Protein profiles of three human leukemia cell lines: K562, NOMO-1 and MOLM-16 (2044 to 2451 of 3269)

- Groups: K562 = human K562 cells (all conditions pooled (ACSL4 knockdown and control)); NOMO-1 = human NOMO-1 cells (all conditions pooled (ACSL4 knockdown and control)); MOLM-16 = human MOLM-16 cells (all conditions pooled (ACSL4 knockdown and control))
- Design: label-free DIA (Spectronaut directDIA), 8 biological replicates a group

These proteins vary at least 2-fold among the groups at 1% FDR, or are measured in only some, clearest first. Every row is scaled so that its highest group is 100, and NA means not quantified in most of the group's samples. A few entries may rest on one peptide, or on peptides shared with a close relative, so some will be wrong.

Gene name	Protein	K562	NOMO-1	MOLM-16
FCGRT	IgG receptor FcRn large subunit p51	NA	100	32
CTSC	Dipeptidyl peptidase 1	45	100	46
MCL1	Induced myeloid leukemia cell differentiation protein Mcl-1	100	40	52
TMEM63A	Mechanosensitive cation channel TMEM63A	100	35	32
LMAN2	Vesicular integral-membrane protein VIP36	55	100	39
SEL1L3	Protein sel-1 homolog 3	25	100	26
IDUA	Alpha-L-iduronidase	19	NA	100
LRCH1	Leucine-rich repeat and calponin homology domain-containing protein 1	45	73	100
UBN1	Ubinuclein-1	100	62	39
TMEM192	Transmembrane protein 192	45	100	68
OSTF1	Osteoclast-stimulating factor 1	42	100	90
PDP1	[Pyruvate dehydrogenase [acetyl-transferring]]-phosphatase 1, mitochondrial	25	100	55
SNX4	Sorting nexin-4	58	100	47
PITPNC1	Cytoplasmic phosphatidylinositol transfer protein 1	NA	100	19
CTNNBL1	Beta-catenin-like protein 1	54	45	100
COA1	Cytochrome c oxidase assembly factor 1 homolog	100	65	41
ARHGEF40	Rho guanine nucleotide exchange factor 40	18	100	23
BCKDK	Branched-chain alpha-ketoacid dehydrogenase kinase	46	100	86
SMAD5	Mothers against decapentaplegic homolog 5	100	56	38
KMT2C	Histone-lysine N-methyltransferase 2C	100	44	82
STYX	Serine/threonine/tyrosine-interacting protein	36	46	100
ARSA	Arylsulfatase A	49	58	100
ELMOD2	ELMO domain-containing protein 2	100	66	41
UBA7	Ubiquitin-like modifier-activating enzyme 7	24	100	70
MRPL1	Large ribosomal subunit protein uL1m	53	100	48
MPHOSPH10	U3 small nucleolar ribonucleoprotein protein MPP10	100	58	45
ASB1	Ankyrin repeat and SOCS box protein 1	48	100	35
CAPNS1	Calpain small subunit 1	64	43	100
INPP4A	Inositol polyphosphate-4-phosphatase type I A	55	100	38
DCAF8	DDB1- and CUL4-associated factor 8	100	42	83
DPH1	2-(3-amino-3-carboxypropyl)histidine synthase subunit 1	100	39	93
SEC23IP	SEC23-interacting protein	45	84	100
ALDH7A1	Alpha-aminoadipic semialdehyde dehydrogenase	NA	35	100
MINK1	Misshapen-like kinase 1	100	42	80
ABCB10	ATP-binding cassette sub-family B member 10, mitochondrial	100	49	77
ANKS1B	Ankyrin repeat and sterile alpha motif domain-containing protein 1B	100	31	56
GRPEL2	GrpE protein homolog 2, mitochondrial	100	77	19
CACYBP	Calcyclin-binding protein	100	58	46
HSPA5	Endoplasmic reticulum chaperone BiP	49	100	76
GALE	UDP-glucose 4-epimerase	100	73	34
CRAT	Carnitine O-acetyltransferase	43	100	83
KPNA6	Importin subunit alpha-7	80	45	100
EXOG	Nuclease EXOG, mitochondrial	32	100	43
IVNS1ABP	Influenza virus NS1A-binding protein	38	67	100
PGM2L1	Glucose 1,6-bisphosphate synthase	100	43	83
KCTD7	BTB/POZ domain-containing protein KCTD7	100	49	22
CD55	Complement decay-accelerating factor	45	34	100
PSME3	Proteasome activator complex subunit 3	100	49	50
ARR3	Arrestin-C	68	45	100
TXNDC5	Thioredoxin domain-containing protein 5	47	76	100
SMDT1	Essential MCU regulator, mitochondrial	39	100	63
ADAM9	Disintegrin and metalloproteinase domain-containing protein 9	53	100	21
SSR1	Translocon-associated protein subunit alpha	44	100	60
CCNL2	Cyclin-L2	93	45	100
AGPAT2	1-acyl-sn-glycerol-3-phosphate acyltransferase beta	29	100	19
THYN1	Thymocyte nuclear protein 1	64	48	100
DXO	Decapping and exoribonuclease protein	100	24	74
ZNF888	Zinc finger protein 888	37	42	100
SSX2IP	Afadin- and alpha-actinin-binding protein	100	37	74
ASXL1	Polycomb group protein ASXL1	96	100	42
TREX1	Three-prime repair exonuclease 1	NA	100	28
ZNF561	Zinc finger protein 561	NA	22	100
PPP2R1B	Serine/threonine-protein phosphatase 2A 65 kDa regulatory subunit A beta isoform	100	70	46
HAUS8	HAUS augmin-like complex subunit 8	77	39	100
SMAD3	Mothers against decapentaplegic homolog 3	100	32	78
Q6ZSR9	Uncharacterized protein FLJ45252	61	100	41
PANK4	4'-phosphopantetheine phosphatase	69	49	100
RRAGD	Ras-related GTP-binding protein D	62	42	100
CBX8	Chromobox protein homolog 8	100	74	41
NAB2	NGFI-A-binding protein 2	100	41	79
TAF4	Transcription initiation factor TFIID subunit 4	49	80	100
NCOA4	Nuclear receptor coactivator 4	34	100	32
COX15	Heme A synthase COX15	53	100	42
LCMT1	Leucine carboxyl methyltransferase 1	68	100	44
COG6	Conserved oligomeric Golgi complex subunit 6	48	50	100
DAP	Death-associated protein 1	28	88	100
GNS	N-acetylglucosamine-6-sulfatase	48	56	100
WNK4	Serine/threonine-protein kinase WNK4	100	NA	19
TAOK2	Serine/threonine-protein kinase TAO2	52	45	100
NSA2	Ribosome biogenesis protein NSA2 homolog	100	48	54
NIFK	MKI67 FHA domain-interacting nucleolar phosphoprotein	100	64	50
ATP5IF1	ATPase inhibitor, mitochondrial	100	36	53
TEP1	Telomerase protein component 1	41	100	86
P4HA2	Prolyl 4-hydroxylase subunit alpha-2	100	29	NA
OTUD4	OTU domain-containing protein 4	57	100	44
ABCB8	Mitochondrial potassium channel ATP-binding subunit	100	43	83
PIGG	GPI ethanolamine phosphate transferase 2, catalytic subunit	100	93	38
PCIF1	mRNA (2'-O-methyladenosine-N(6)-)-methyltransferase	42	100	98
MTDH	Protein LYRIC	59	100	49
CGGBP1	CGG triplet repeat-binding protein 1	43	98	100
ERLEC1	Endoplasmic reticulum lectin 1	49	100	87
SLTM	SAFB-like transcription modulator	100	50	70
NOCT	Nocturnin	40	100	33
NAXD	ATP-dependent (S)-NAD(P)H-hydrate dehydratase	46	100	53
TMEM205	Transmembrane protein 205	43	100	82
ZNF324	Zinc finger protein 324A	41	32	100
NAPRT	Nicotinate phosphoribosyltransferase	41	13	100
HTT	Huntingtin	50	100	64
CTBP2	C-terminal-binding protein 2	NA	36	100
IL16	Pro-interleukin-16	NA	100	26
ENDOG	Endonuclease G, mitochondrial	100	51	46
DTX2	Probable E3 ubiquitin-protein ligase DTX2	42	100	34
PRKCB	Protein kinase C beta type	58	37	100
RABGGTA	Geranylgeranyl transferase type-2 subunit alpha	46	100	47
RAB11FIP5	Rab11 family-interacting protein 5	63	38	100
GTF2H3	General transcription factor IIH subunit 3	79	48	100
VAV3	Guanine nucleotide exchange factor VAV3	31	53	100
FAM234B	Protein FAM234B	40	92	100
PPFIBP2	Liprin-beta-2	31	100	65
CHMP5	Charged multivesicular body protein 5	63	100	34
IL17RA	Interleukin-17 receptor A	37	100	28
MAP3K1	Mitogen-activated protein kinase kinase kinase 1	78	100	41
KBTBD8	Kelch repeat and BTB domain-containing protein 8	100	46	61
PTBP2	Polypyrimidine tract-binding protein 2	34	34	100
DCAF10	DDB1- and CUL4-associated factor 10	100	17	89
ACY1	Aminoacylase-1	100	86	46
FCSK	L-fucose kinase	72	100	35
TRIP6	Thyroid receptor-interacting protein 6	100	23	23
STX4	Syntaxin-4	47	74	100
CAST	Calpastatin	46	100	41
DCUN1D5	DCN1-like protein 5	69	47	100
HIGD2A	HIG1 domain family member 2A, mitochondrial	65	100	37
WDR62	WD repeat-containing protein 62	73	43	100
NFKBIB	NF-kappa-B inhibitor beta	66	41	100
RTN4IP1	NAD(P)H oxidoreductase RTN4IP1, mitochondrial	72	100	45
C15orf39	Uncharacterized protein C15orf39	95	36	100
ARHGAP24	Rho GTPase-activating protein 24	NA	16	100
STK11IP	Serine/threonine-protein kinase 11-interacting protein	46	100	70
GPD1L	Glycerol-3-phosphate dehydrogenase 1-like protein	50	100	40
CCDC134	Coiled-coil domain-containing protein 134	51	100	50
TMEM109	Voltage-gated monoatomic cation channel TMEM109	37	55	100
SSH3	Protein phosphatase Slingshot homolog 3	NA	100	36
COG2	Conserved oligomeric Golgi complex subunit 2	49	100	70
BRD2	Bromodomain-containing protein 2	100	80	49
LIMD2	LIM domain-containing protein 2	11	100	72
FBXL15	F-box/LRR-repeat protein 15	86	38	100
ADPRH	ADP-ribosylhydrolase ARH1	32	100	NA
OBSL1	Obscurin-like protein 1	100	47	51
SLC35B1	Solute carrier family 35 member B1	60	100	34
B3GLCT	Beta-1,3-glucosyltransferase	NA	100	34
PXMP4	Peroxisomal membrane protein 4	82	34	100
NUDT18	8-oxo-dGDP phosphatase NUDT18	54	41	100
ENOX2	Ecto-NOX disulfide-thiol exchanger 2	100	31	35
ZMYM1	Zinc finger MYM-type protein 1	67	36	100
DAB2	Disabled homolog 2	100	NA	25
FHIP2B	FHF complex subunit HOOK-interacting protein 2B	42	21	100
C8orf33	UPF0488 protein C8orf33	100	63	48
UBE2M	NEDD8-conjugating enzyme Ubc12	44	60	100
NUDT4B	Diphosphoinositol polyphosphate phosphohydrolase NUDT4B	99	47	100
PPME1	Protein phosphatase methylesterase 1	100	36	43
MTSS2	Protein MTSS 2	100	34	71
NGDN	Neuroguidin	100	50	55
PTDSS1	Phosphatidylserine synthase 1	56	100	42
NACC1	Nucleus accumbens-associated protein 1	66	45	100
HAUS3	HAUS augmin-like complex subunit 3	94	46	100
DYNC2I1	Cytoplasmic dynein 2 intermediate chain 1	100	21	72
EEA1	Early endosome antigen 1	49	52	100
PNPLA4	Patatin-like phospholipase domain-containing protein 4	41	98	100
RNF25	E3 ubiquitin-protein ligase RNF25	100	39	81
WDR41	WD repeat-containing protein 41	49	100	48
ZNF709	Zinc finger protein 709	13	14	100
NDUFB11	NADH dehydrogenase [ubiquinone] 1 beta subcomplex subunit 11, mitochondrial	40	100	30
ACTL6A	Actin-like protein 6A	45	100	61
RAB8B	Ras-related protein Rab-8B	77	47	100
YIPF1	Protein YIPF1	100	52	30
BCKDHA	2-oxoisovalerate dehydrogenase subunit alpha, mitochondrial	40	89	100
AKAP8	A-kinase anchor protein 8	70	49	100
HADH	Hydroxyacyl-coenzyme A dehydrogenase, mitochondrial	72	100	48
ZNF280D	Zinc finger protein 280D	55	33	100
WDFY3	WD repeat and FYVE domain-containing protein 3	43	100	36
CALCOCO2	Calcium-binding and coiled-coil domain-containing protein 2	48	73	100
SREBF2	Sterol regulatory element-binding protein 2	54	100	36
MTFMT	Methionyl-tRNA formyltransferase, mitochondrial	100	34	54
OSBPL5	Oxysterol-binding protein-related protein 5	31	100	98
CAMSAP1	Calmodulin-regulated spectrin-associated protein 1	73	100	50
GTF2H2	General transcription factor IIH subunit 2	95	47	100
PAXX	Protein PAXX	55	100	46
FYTTD1	UAP56-interacting factor	50	81	100
PIAS4	E3 SUMO-protein ligase PIAS4	64	100	46
ZNF217	Zinc finger protein 217	48	90	100
TFAP4	Transcription factor AP-4	80	100	41
GMNN	Geminin	100	64	42
IRF2	Interferon regulatory factor 2	25	100	60
ZNF480	Zinc finger protein 480	19	33	100
TXNRD3	Thioredoxin reductase 3	24	100	NA
GLB1L2	Beta-galactosidase-1-like protein 2	40	100	NA
TDP1	Tyrosyl-DNA phosphodiesterase 1	44	100	94
LOXL3	Lysyl oxidase homolog 3	100	26	96
DAPK3	Death-associated protein kinase 3	86	41	100
ITCH	E3 ubiquitin-protein ligase Itchy homolog	55	41	100
IPO11	Importin-11	100	47	58
PIK3CA	Phosphatidylinositol 4,5-bisphosphate 3-kinase catalytic subunit alpha isoform	48	61	100
BTBD9	BTB/POZ domain-containing protein 9	100	80	35
IBTK	Inhibitor of Bruton tyrosine kinase	54	47	100
PDLIM2	PDZ and LIM domain protein 2	8	100	64
TPT1	Translationally-controlled tumor protein	34	100	41
NDUFB6	NADH dehydrogenase [ubiquinone] 1 beta subcomplex subunit 6	46	100	35
CBLL1	E3 ubiquitin-protein ligase Hakai	97	48	100
PHAF1	Phagosome assembly factor 1	32	45	100
DPH6	Diphthine--ammonia ligase	65	32	100
HGSNAT	Heparan-alpha-glucosaminide N-acetyltransferase	29	60	100
MSTO1	Protein misato homolog 1	100	45	61
NNMT	Nicotinamide N-methyltransferase	100	NA	38
DHTKD1	2-oxoadipate dehydrogenase complex component E1	100	48	43
WDR74	WD repeat-containing protein 74	79	47	100
PCLAF	PCNA-associated factor	57	49	100
MLST8	Target of rapamycin complex subunit LST8	100	34	66
FCHSD1	F-BAR and double SH3 domains protein 1	100	82	33
NEK3	Serine/threonine-protein kinase Nek3	26	100	NA
HERPUD1	Homocysteine-responsive endoplasmic reticulum-resident ubiquitin-like domain member 1 protein	22	100	32
WBP2	WW domain-binding protein 2	37	100	52
RABGEF1	Rab5 GDP/GTP exchange factor	48	48	100
COMMD4	COMM domain-containing protein 4	47	100	84
EEIG2	EEIG family member 2	100	40	54
RBM42	RNA-binding protein 42	64	49	100
IDH1	Isocitrate dehydrogenase [NADP] cytoplasmic	43	79	100
LEF1	Lymphoid enhancer-binding factor 1	82	34	100
THEM4	Acyl-coenzyme A thioesterase THEM4	100	30	60
NT5C	5'(3')-deoxyribonucleotidase, cytosolic type	100	40	68
CD53	Leukocyte surface antigen CD53	42	46	100
ARPC3	Actin-related protein 2/3 complex subunit 3	41	100	75
GLRX	Glutaredoxin-1	18	100	54
SLC19A2	Thiamine transporter 1	100	24	85
AHDC1	Transcription factor Gibbin	100	34	75
OXR1	Oxidation resistance protein 1	100	98	48
TTPAL	Alpha-tocopherol transfer protein-like	45	30	100
AACS	Acetoacetyl-CoA synthetase	48	100	60
PSMB7	Proteasome subunit beta type-7	100	49	68
SCML2	Sex comb on midleg-like protein 2	62	49	100
RRAGC	Ras-related GTP-binding protein C	53	41	100
AP4S1	AP-4 complex subunit sigma-1	48	41	100
UBA3	NEDD8-activating enzyme E1 catalytic subunit	49	62	100
DAG1	Dystroglycan 1	34	85	100
HMOX2	Heme oxygenase 2	100	87	44
MAD2L1	Mitotic spindle assembly checkpoint protein MAD2A	79	100	41
ZFAND1	AN1-type zinc finger protein 1	28	100	75
UBE2J1	Ubiquitin-conjugating enzyme E2 J1	53	100	49
FTL	Ferritin light chain	36	88	100
GSTZ1	Maleylacetoacetate isomerase	43	81	100
CD320	CD320 antigen	19	NA	100
RBM41	RNA-binding protein 41	100	48	49
GGT1	Glutathione hydrolase 1 proenzyme	33	100	NA
PPP1R13B	Apoptosis-stimulating of p53 protein 1	NA	28	100
LRIG2	Leucine-rich repeats and immunoglobulin-like domains protein 2	39	32	100
UNC119B	Protein unc-119 homolog B	53	100	50
CD84	SLAM family member 5	39	57	100
CLK4	Dual specificity protein kinase CLK4	66	100	23
TRAF6	TNF receptor-associated factor 6	100	76	39
JPT2	Jupiter microtubule associated homolog 2	100	78	43
PPP1R2	Protein phosphatase inhibitor 2	42	100	37
CIAO3	Cytosolic iron-sulfur assembly component 3	100	43	90
CRTAP	Cartilage-associated protein	59	50	100
ZDHHC21	Palmitoyltransferase ZDHHC21	21	19	100
ARHGAP6	Rho GTPase-activating protein 6	100	NA	27
PAFAH2	Platelet-activating factor acetylhydrolase 2, cytoplasmic	56	100	43
SLC38A1	Sodium-coupled neutral amino acid symporter 1	30	43	100
RFXAP	Regulatory factor X-associated protein	30	55	100
ATP2C1	Calcium-transporting ATPase type 2C member 1	44	100	95
BTF3L4	Transcription factor BTF3 homolog 4	87	49	100
USP15	Ubiquitin carboxyl-terminal hydrolase 15	100	50	69
PLEKHF1	Pleckstrin homology domain-containing family F member 1	100	41	76
ITPRIP	Inositol 1,4,5-trisphosphate receptor-interacting protein	87	100	43
FIGNL1	Fidgetin-like protein 1	100	76	50
TMEM87A	Transmembrane protein 87A	34	70	100
AK6	Adenylate kinase isoenzyme 6	82	100	45
NEK2	Serine/threonine-protein kinase Nek2	100	58	27
ZNF30	Zinc finger protein 30	33	24	100
SPIN1	Spindlin-1	49	62	100
SRC	Proto-oncogene tyrosine-protein kinase Src	17	100	27
ABCC10	ATP-binding cassette sub-family C member 10	100	39	41
GSTT1	Glutathione S-transferase theta-1	78	100	24
ATP1B3	Sodium/potassium-transporting ATPase subunit beta-3	50	100	89
IFT122	Intraflagellar transport protein 122 homolog	35	100	63
WBP11	WW domain-binding protein 11	74	49	100
DCAF6	DDB1- and CUL4-associated factor 6	100	34	42
DVL1	Segment polarity protein dishevelled homolog DVL-1	100	23	55
GNB1	Guanine nucleotide-binding protein G(I)/G(S)/G(T) subunit beta-1	38	49	100
MAP3K6	Mitogen-activated protein kinase kinase kinase 6	17	NA	100
WIPI2	WD repeat domain phosphoinositide-interacting protein 2	45	64	100
SERINC3	Serine incorporator 3	30	71	100
RAB23	Ras-related protein Rab-23	100	33	57
CDV3	Protein CDV3 homolog	46	100	47
NRGN	Neurogranin	53	100	34
ZNF746/ZNF783/ZNF767P	Zinc finger protein 746	98	25	100
PRKCSH	Glucosidase 2 subunit beta	44	64	100
SMTN	Smoothelin	100	63	47
ZFP36L2	mRNA decay activator protein ZFP36L2	40	100	40
ERCC2	General transcription and DNA repair factor IIH helicase subunit XPD	79	49	100
CNPY4	Protein canopy homolog 4	NA	29	100
CRTC1	CREB-regulated transcription coactivator 1	33	40	100
XPO6	Exportin-6	100	66	45
GGA1	ADP-ribosylation factor-binding protein GGA1	46	100	81
GRB2	Growth factor receptor-bound protein 2	73	100	46
GSTK1	Glutathione S-transferase kappa 1	100	32	76
AAGAB	Alpha- and gamma-adaptin-binding protein p34	100	39	66
PAQR8	Membrane progestin receptor beta	37	60	100
SPIN4	Spindlin-4	46	37	100
CDK17	Cyclin-dependent kinase 17	56	40	100
GNA15	Guanine nucleotide-binding protein subunit alpha-15	NA	100	32
CDT1	DNA replication factor Cdt1	100	38	45
ZNF317	Zinc finger protein 317	45	43	100
SLC12A6	Solute carrier family 12 member 6	21	32	100
MTERF1	Transcription termination factor 1, mitochondrial	60	100	45
PHF19	PHD finger protein 19	100	42	62
PANK3	Pantothenate kinase 3	49	100	33
RAD18	E3 ubiquitin-protein ligase RAD18	100	72	50
SLC38A10	Solute carrier family 38 member 10	39	100	65
USP38	Ubiquitin carboxyl-terminal hydrolase 38	100	74	39
FIZ1	Flt3-interacting zinc finger protein 1	45	47	100
PPP1R3D	Protein phosphatase 1 regulatory subunit 3D	36	100	91
GNAI1	Guanine nucleotide-binding protein G(i) subunit alpha-1	NA	100	36
GBA1	Lysosomal acid glucosylceramidase	48	100	88
TOR1A	Torsin-1A	71	100	42
MRTFB	Myocardin-related transcription factor B	100	58	48
S100A6	Protein S100-A6	NA	13	100
UBN2	Ubinuclein-2	100	30	46
WARS2	Tryptophan--tRNA ligase, mitochondrial	49	47	100
ASRGL1	Isoaspartyl peptidase/L-asparaginase	48	100	NA
SFXN2	Sideroflexin-2	100	32	68
EXOC6B	Exocyst complex component 6B	62	34	100
H2AZ1/H2AZ2	Histone H2A.Z	51	100	38
ATR	Serine/threonine-protein kinase ATR	48	100	77
ANXA5	Annexin A5	46	100	69
ADCK5	Uncharacterized aarF domain-containing protein kinase 5	31	100	39
SMARCA1	SWI/SNF-related matrix-associated actin-dependent regulator of chromatin subfamily A member 1	61	30	100
GATA2	Endothelial transcription factor GATA-2	45	25	100
MALSU1	Mitochondrial assembly of ribosomal large subunit protein 1	46	100	48
E2F4	Transcription factor E2F4	46	100	82
TMED5	Transmembrane emp24 domain-containing protein 5	51	100	41
YBEY	Endoribonuclease YbeY	43	47	100
UBAC2	Ubiquitin-associated domain-containing protein 2	45	100	48
WDR13	WD repeat-containing protein 13	42	52	100
VEZT	Vezatin	40	63	100
QSOX1	Sulfhydryl oxidase 1	25	100	NA
SCRN2	Secernin-2	46	100	62
GPALPP1	GPALPP motifs-containing protein 1	38	100	64
RBBP7	Histone-binding protein RBBP7	48	100	75
MAP4K5	Mitogen-activated protein kinase kinase kinase kinase 5	48	55	100
WDR46	WD repeat-containing protein 46	100	55	49
QRSL1	Glutamyl-tRNA(Gln) amidotransferase subunit A, mitochondrial	69	100	47
ZNF672	Zinc finger protein 672	100	48	32
OS9	Protein OS-9	46	100	76
NSUN6	tRNA (cytosine(72)-C(5))-methyltransferase NSUN6	90	46	100
RNASEL	2-5A-dependent ribonuclease	46	100	49
TOMM40L	Mitochondrial import receptor subunit TOM40B	100	69	46
TARBP1	tRNA (guanosine(18)-2'-O)-methyltransferase TARBP1	47	90	100
CTSZ	Cathepsin Z	50	100	33
POLI	DNA polymerase iota	49	100	30
ZFYVE16	Zinc finger FYVE domain-containing protein 16	100	61	43
PINX1	PIN2/TERF1-interacting telomerase inhibitor 1	100	65	49
DOLPP1	Dolichyldiphosphatase 1	100	43	85
DNAJB14	DnaJ homolog subfamily B member 14	35	100	24
CLEC11A	C-type lectin domain family 11 member A	NA	100	29
AEBP2	Zinc finger protein AEBP2	48	100	97
NKAP	NF-kappa-B-activating protein	100	57	47
ZNF318	Zinc finger protein 318	88	100	49
WIPF3	WAS/WASL-interacting protein family member 3	100	NA	17
UEVLD	Ubiquitin-conjugating enzyme E2 variant 3	100	96	45
PACSIN3	Protein kinase C and casein kinase substrate in neurons protein 3	100	50	40
AMACR	Alpha-methylacyl-CoA racemase	27	100	28
CYP20A1	Cytochrome P450 20A1	83	48	100
NSUN5P2	Putative methyltransferase NSUN5C	32	100	NA
BCKDHB	2-oxoisovalerate dehydrogenase subunit beta, mitochondrial	42	91	100
SPC24	Kinetochore protein Spc24	100	44	68
SELENBP1	Methanethiol oxidase	23	23	100
PRICKLE3	Prickle planar cell polarity protein 3	100	28	96
FAM3C	Protein FAM3C	32	47	100
FBXL20	F-box/LRR-repeat protein 20	100	68	36
TTC7B	Tetratricopeptide repeat protein 7B	85	27	100
TNRC6A	Trinucleotide repeat-containing gene 6A protein	54	42	100
AGAP1	Arf-GAP with GTPase, ANK repeat and PH domain-containing protein 1	100	34	69
ZNF587	Zinc finger protein 587	47	35	100
NLRP2	NACHT, LRR and PYD domains-containing protein 2	100	41	21
PRKD3	Serine/threonine-protein kinase D3	43	38	100
MUL1	Mitochondrial ubiquitin ligase activator of NFKB 1	76	43	100
LYN	Tyrosine-protein kinase Lyn	49	97	100
GALNT12	Polypeptide N-acetylgalactosaminyltransferase 12	41	100	NA
SDHC	Succinate dehydrogenase cytochrome b560 subunit, mitochondrial	72	28	100
TLCD4	TLC domain-containing protein 4	100	NA	26
TPD52L2	Tumor protein D54	47	60	100
STAM	Signal transducing adapter molecule 1	100	44	63
ICMT	Protein-S-isoprenylcysteine O-methyltransferase	77	44	100
POFUT2	GDP-fucose protein O-fucosyltransferase 2	40	65	100
NAPG	Gamma-soluble NSF attachment protein	88	100	47
STX8	Syntaxin-8	43	100	51
GOLM1	Golgi membrane protein 1	NA	100	19
CD37	Leukocyte antigen CD37	12	100	NA
ACYP2	Acylphosphatase-2	47	100	74
F2RL3	Proteinase-activated receptor 4	14	NA	100
CDK2	Cyclin-dependent kinase 2	100	63	50
DENND1A	DENN domain-containing protein 1A	44	100	52
ASPM	Abnormal spindle-like microcephaly-associated protein	100	49	59
HMGN1	Non-histone chromosomal protein HMG-14	43	54	100
ZNF511	Zinc finger protein 511	45	95	100
DOK2	Docking protein 2	25	100	42
GIMAP1	GTPase IMAP family member 1	NA	27	100
ACAD10	Acyl-CoA dehydrogenase family member 10	43	100	68
PHF23	PHD finger protein 23	70	49	100
ERBIN	Erbin	100	49	62
RNF14	E3 ubiquitin-protein ligase RNF14	100	58	50
TMEM245	Transmembrane protein 245	60	47	100
CNRIP1	CB1 cannabinoid receptor-interacting protein 1	15	NA	100
MSN	Moesin	40	100	60
PKP3	Plakophilin-3	100	10	10
YIF1A	Protein YIF1A	100	74	42
ARHGEF9	Rho guanine nucleotide exchange factor 9	NA	30	100
DNAJC16	DnaJ homolog subfamily C member 16	88	43	100
ABHD13	Protein ABHD13	21	100	56